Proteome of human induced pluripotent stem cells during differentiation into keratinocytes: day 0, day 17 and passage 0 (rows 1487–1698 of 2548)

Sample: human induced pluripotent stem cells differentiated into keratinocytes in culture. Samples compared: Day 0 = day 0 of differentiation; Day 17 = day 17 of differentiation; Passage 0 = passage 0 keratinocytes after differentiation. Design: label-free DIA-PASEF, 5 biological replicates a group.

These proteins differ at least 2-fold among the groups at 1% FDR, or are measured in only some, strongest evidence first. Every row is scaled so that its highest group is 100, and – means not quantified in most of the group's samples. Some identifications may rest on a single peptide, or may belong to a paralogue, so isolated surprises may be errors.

gene_name,name,Day 0,Day 17,Passage 0
AUH,"Methylglutaconyl-CoA hydratase, mitochondrial",66,100,29
DYNC2I2,Cytoplasmic dynein 2 intermediate chain 2,100,42,50
STK38,Serine/threonine-protein kinase 38,46,97,100
PGM1,Phosphoglucomutase-1,38,100,79
UPF3B,Regulator of nonsense transcripts 3B,100,35,44
TONSL,Tonsoku-like protein,100,43,61
CARHSP1,Calcium-regulated heat-stable protein 1,69,100,31
BET1,BET1 homolog,93,27,100
MPZL1,Myelin protein zero-like protein 1,41,100,91
GPD1L,Glycerol-3-phosphate dehydrogenase 1-like protein,41,95,100
RBBP9,Serine hydrolase RBBP9,27,72,100
SCRN2,Secernin-2,37,100,55
MGST1,Microsomal glutathione S-transferase 1,100,44,51
DNAAF2,Protein kintoun,100,34,49
COMMD1,COMM domain-containing protein 1,43,57,100
SELENOO,"Protein adenylyltransferase SelO, mitochondrial",35,100,78
TTC4,Tetratricopeptide repeat protein 4,100,41,69
ORC2,Origin recognition complex subunit 2,100,32,46
DPY19L1,Protein C-mannosyl-transferase DPY19L1,49,98,100
SSRP1,FACT complex subunit SSRP1,100,43,41
SLC25A40,Mitochondrial glutathione transporter SLC25A40,33,89,100
THAP11,THAP domain-containing protein 11,100,41,48
CELSR1,Cadherin EGF LAG seven-pass G-type receptor 1,34,63,100
ACBD3,Golgi resident protein GCP60,46,100,75
PLIN2,Perilipin-2,100,46,27
DDX28,Probable ATP-dependent RNA helicase DDX28,100,50,47
DSG2,Desmoglein-2,42,100,61
EDEM3,ER degradation-enhancing alpha-mannosidase-like protein 3,43,97,100
CTSA,Lysosomal protective protein,37,100,49
TRIM28,Transcription intermediary factor 1-beta,100,62,47
FARP2,"FERM, ARHGEF and pleckstrin domain-containing protein 2",37,85,100
MTMR6,"Phosphatidylinositol-3,5-bisphosphate 3-phosphatase MTMR6",46,82,100
TM9SF1,Transmembrane 9 superfamily member 1,36,100,53
BCAP29,B-cell receptor-associated protein 29,47,100,85
SPATS2L,SPATS2-like protein,44,100,90
IPO11,Importin-11,100,48,62
NSDHL,"Sterol-4-alpha-carboxylate 3-dehydrogenase, decarboxylating",42,69,100
ARFGAP3,ADP-ribosylation factor GTPase-activating protein 3,39,100,85
PEDS1,Plasmanylethanolamine desaturase 1,40,100,90
PSMF1,Proteasome inhibitor PI31 subunit,47,39,100
HMGN4,High mobility group nucleosome-binding domain-containing protein 4,28,52,100
CLMN,Calmin,31,100,31
PDCD2L,Programmed cell death protein 2-like,100,35,43
HRAS,GTPase HRas,38,62,100
COTL1,Coactosin-like protein,45,100,41
ACTR10,Actin-related protein 10,47,99,100
IDI1,Isopentenyl-diphosphate Delta-isomerase 1,45,38,100
TRIM4,E3 ubiquitin-protein ligase TRIM4,41,100,75
ESS2,Splicing factor ESS-2 homolog,72,36,100
TMEM115,Transmembrane protein 115,39,100,68
SRM,Spermidine synthase,100,42,72
RBM34,RNA-binding protein 34,100,40,48
PUDP,Pseudouridine-5'-phosphatase,40,100,74
PTMS,Parathymosin,26,100,22
DNAJC7,DnaJ homolog subfamily C member 7,100,43,59
NPEPPS,Puromycin-sensitive aminopeptidase,48,100,52
DHRS11,Dehydrogenase/reductase SDR family member 11,68,100,38
EXOSC9,Exosome complex component RRP45,100,40,43
SH3BGRL2,SH3 domain-binding glutamic acid-rich-like protein 2,34,100,58
HSP90AB1,Heat shock protein HSP 90-beta,100,46,47
RIOX1,Ribosomal oxygenase 1,100,44,47
FAM136A,Protein FAM136A,100,63,26
CAPN6,Calpain-6,29,84,100
TRIO,Triple functional domain protein,45,80,100
EP400,E1A-binding protein p400,100,49,60
ANXA6,Annexin A6,59,100,35
FAM222B,Protein FAM222B,100,30,78
SDK1,Protein sidekick-1,35,56,100
UNC119B,Protein unc-119 homolog B,100,84,39
UBE3C,Ubiquitin-protein ligase E3C,45,72,100
TRIM5,Tripartite motif-containing protein 5,45,67,100
ATP11B,Phospholipid-transporting ATPase IF,34,100,35
ARHGAP8,Rho GTPase-activating protein 8,41,100,59
TTLL12,Tubulin--tyrosine ligase-like protein 12,100,66,49
HOMEZ,Homeobox and leucine zipper protein Homez,42,76,100
RFC1,Replication factor C subunit 1,100,42,52
TBL2,Transducin beta-like protein 2,44,100,79
TMA16,Translation machinery-associated protein 16,100,40,43
SNX9,Sorting nexin-9,46,100,76
PREB,Guanine nucleotide-exchange factor SEC12,49,100,74
RCAN3,Calcipressin-3,38,52,100
MYL12B/MYL12A,Myosin regulatory light chain 12B,34,100,71
PACSIN2,Protein kinase C and casein kinase substrate in neurons protein 2,50,100,47
USP28,Ubiquitin carboxyl-terminal hydrolase 28,100,52,44
ETFB,Electron transfer flavoprotein subunit beta,42,100,68
GLTP,Glycolipid transfer protein,36,100,80
ETFA,"Electron transfer flavoprotein subunit alpha, mitochondrial",46,100,90
CLCN3,H(+)/Cl(-) exchange transporter 3,36,100,65
DNAJB1,DnaJ homolog subfamily B member 1,43,100,77
P4HA1,Prolyl 4-hydroxylase subunit alpha-1,43,100,74
TMEM138,Transmembrane protein 138,37,42,100
WDR76,WD repeat-containing protein 76,100,42,50
FBXO30,F-box only protein 30,100,44,54
GMPPA,Mannose-1-phosphate guanylyltransferase regulatory subunit alpha,46,88,100
NT5DC2,5'-nucleotidase domain-containing protein 2,81,100,44
PLEKHA5,Pleckstrin homology domain-containing family A member 5,100,51,49
DECR1,"2,4-dienoyl-CoA reductase [(3E)-enoyl-CoA-producing], mitochondrial",46,97,100
MAPRE2,Microtubule-associated protein RP/EB family member 2,100,96,46
TSC22D2,TSC22 domain family protein 2,40,100,69
PBXIP1,Pre-B-cell leukemia transcription factor-interacting protein 1,31,82,100
KMT2A,Histone-lysine N-methyltransferase 2A,100,40,79
PIGK,GPI-anchor transamidase,46,100,66
TTC21B,Tetratricopeptide repeat protein 21B,100,42,53
PRDX5,"Peroxiredoxin-5, mitochondrial",40,100,94
CD63,CD63 antigen,46,100,32
ARL4C,ADP-ribosylation factor-like protein 4C,32,100,57
ATR,Serine/threonine-protein kinase ATR,100,48,64
TOP3A,DNA topoisomerase 3-alpha,100,46,48
PRKACA,cAMP-dependent protein kinase catalytic subunit alpha,46,100,80
STX3,Syntaxin-3,52,100,49
DHX57,Putative ATP-dependent RNA helicase DHX57,100,44,70
ANKFY1,Rabankyrin-5,49,100,98
ZNF134,Zinc finger protein 134,100,41,37
MTDH,Protein LYRIC,40,63,100
TOR1AIP1,Torsin-1A-interacting protein 1,44,100,85
MTMR1,Phosphatidylinositol-3-phosphate phosphatase MTMR1,44,100,89
ADAM15,Disintegrin and metalloproteinase domain-containing protein 15,38,71,100
CTNND1,Catenin delta-1,42,100,78
CWC22,Pre-mRNA-splicing factor CWC22 homolog,100,47,50
RALB,Ras-related protein Ral-B,38,100,55
THUMPD3,tRNA (guanine(6)-N(2))-methyltransferase THUMP3,100,49,71
FRAS1,Extracellular matrix organizing protein FRAS1,100,38,76
SPPL2B,Signal peptide peptidase-like 2B,70,100,29
PRCP,Lysosomal Pro-X carboxypeptidase,48,100,46
MFSD14B,Hippocampus abundant transcript-like protein 1,28,73,100
RECQL4,ATP-dependent DNA helicase Q4,100,33,52
KIF5B,Kinesin-1 heavy chain,50,100,89
MAPK8IP3,C-Jun-amino-terminal kinase-interacting protein 3,41,100,52
SMARCA4,SWI/SNF-related matrix-associated actin-dependent regulator of chromatin subfamily A member 4,100,55,49
ALG5,Dolichyl-phosphate beta-glucosyltransferase,46,92,100
TTI2,TELO2-interacting protein 2,100,44,60
BPGM,Bisphosphoglycerate mutase,39,100,63
MTO1,"5-taurinomethyluridine-[tRNA] synthase subunit MTO1, mitochondrial",100,40,53
ABCB10,"ATP-binding cassette sub-family B member 10, mitochondrial",34,68,100
ANKZF1,tRNA endonuclease ANKZF1,100,49,70
TCF7L1,Transcription factor 7-like 1,100,38,75
DBT,"Lipoamide acyltransferase component of branched-chain alpha-keto acid dehydrogenase complex, mitochondrial",46,100,94
ALDH7A1,Alpha-aminoadipic semialdehyde dehydrogenase,49,100,65
NAV1,Neuron navigator 1,100,46,59
TMTC3,Protein O-mannosyl-transferase TMTC3,42,78,100
GTPBP1,GTP-binding protein 1,100,45,48
SAT2,Thialysine N-epsilon-acetyltransferase,52,100,39
ACOT9,"Acyl-coenzyme A thioesterase 9, mitochondrial",43,100,96
TMEM192,Transmembrane protein 192,37,100,71
ANAPC7,Anaphase-promoting complex subunit 7,100,46,80
PGM2L1,"Glucose 1,6-bisphosphate synthase",100,77,45
TWNK,Twinkle mtDNA helicase,100,36,37
MAP4K5,Mitogen-activated protein kinase kinase kinase kinase 5,44,62,100
IPO8,Importin-8,100,41,60
ITSN2,Intersectin-2,49,94,100
RABGAP1,Rab GTPase-activating protein 1,49,100,84
URB2,Unhealthy ribosome biogenesis protein 2 homolog,100,44,60
ZBTB34,Zinc finger and BTB domain-containing protein 34,51,100,37
RANBP17,Ran-binding protein 17,44,72,100
USE1,Vesicle transport protein USE1,44,76,100
MMAB,Corrinoid adenosyltransferase MMAB,46,100,93
IGF2BP3,Insulin-like growth factor 2 mRNA-binding protein 3,100,65,47
FOXK1,Forkhead box protein K1,41,57,100
DIP2A,Disco-interacting protein 2 homolog A,47,54,100
DEGS1,Sphingolipid delta(4)-desaturase DES1,37,100,76
ELP2,Elongator complex protein 2,100,45,56
DNAJB4,DnaJ homolog subfamily B member 4,43,64,100
GPC3,Glypican-3,93,35,100
LARGE2,Xylosyl- and glucuronyltransferase LARGE2,100,40,43
VPS35L,VPS35 endosomal protein-sorting factor-like,48,100,100
ANXA5,Annexin A5,43,92,100
SLC26A2,Sulfate transporter,37,100,61
DNMBP,Dynamin-binding protein,43,85,100
DSCC1,Sister chromatid cohesion protein DCC1,100,35,40
KCTD1,BTB/POZ domain-containing protein KCTD1,42,100,65
UBAP1,Ubiquitin-associated protein 1,46,46,100
RGS10,Regulator of G-protein signaling 10,37,100,86
EIF2A,Eukaryotic translation initiation factor 2A,100,49,67
ZZEF1,Zinc finger ZZ-type and EF-hand domain-containing protein 1,47,83,100
EVL,Ena/VASP-like protein,46,92,100
C5orf22,UPF0489 protein C5orf22,100,36,40
TRIP11,Thyroid receptor-interacting protein 11,48,100,83
SMC3,Structural maintenance of chromosomes protein 3,100,54,47
PRAG1,Inactive tyrosine-protein kinase PRAG1,43,100,73
MYL9,Myosin regulatory light polypeptide 9,38,74,100
SPR,Sepiapterin reductase,35,67,100
CPNE3,Copine-3,49,100,82
XRN1,5'-3' exoribonuclease 1,46,100,91
HSPA4,Heat shock 70 kDa protein 4,100,59,50
PEG10,Retrotransposon-derived protein PEG10,42,100,43
ALDH6A1,"Methylmalonate-semialdehyde/malonate-semialdehyde dehydrogenase [acylating], mitochondrial",75,100,37
AK4,"Adenylate kinase 4, mitochondrial",61,37,100
DPH6,Diphthine--ammonia ligase,100,50,37
SKP2,S-phase kinase-associated protein 2,100,32,34
KIF14,Kinesin-like protein KIF14,100,45,86
DHCR7,7-dehydrocholesterol reductase,39,100,80
COQ5,"2-methoxy-6-polyprenyl-1,4-benzoquinol methylase, mitochondrial",100,76,41
POTEF,POTE ankyrin domain family member F,31,76,100
PSME3,Proteasome activator complex subunit 3,100,40,39
ERI1,3'-5' exoribonuclease 1,72,100,48
CCDC93,Coiled-coil domain-containing protein 93,36,100,74
HPF1,Histone PARylation factor 1,100,54,49
HEXIM2,Protein HEXIM2,100,47,38
TBC1D13,TBC1 domain family member 13,100,53,44
GPRC5C,G-protein coupled receptor family C group 5 member C,100,70,31
SMIM20,Small integral membrane protein 20,100,28,30
SBDS,Ribosome maturation protein SBDS,48,82,100
ZNF106,Zinc finger protein 106,100,43,44
KIN,DNA/RNA-binding protein KIN17,100,39,45
DDR1,Epithelial discoidin domain-containing receptor 1,39,85,100
SLC33A1,Acetyl-coenzyme A transporter 1,49,87,100
RAD23B,UV excision repair protein RAD23 homolog B,37,100,38
FBN2,Fibrillin-2,35,100,58
OPA3,Optic atrophy 3 protein,43,88,100
HAUS6,HAUS augmin-like complex subunit 6,100,47,66
TPBG,Trophoblast glycoprotein,43,98,100
G3BP2,Ras GTPase-activating protein-binding protein 2,100,47,57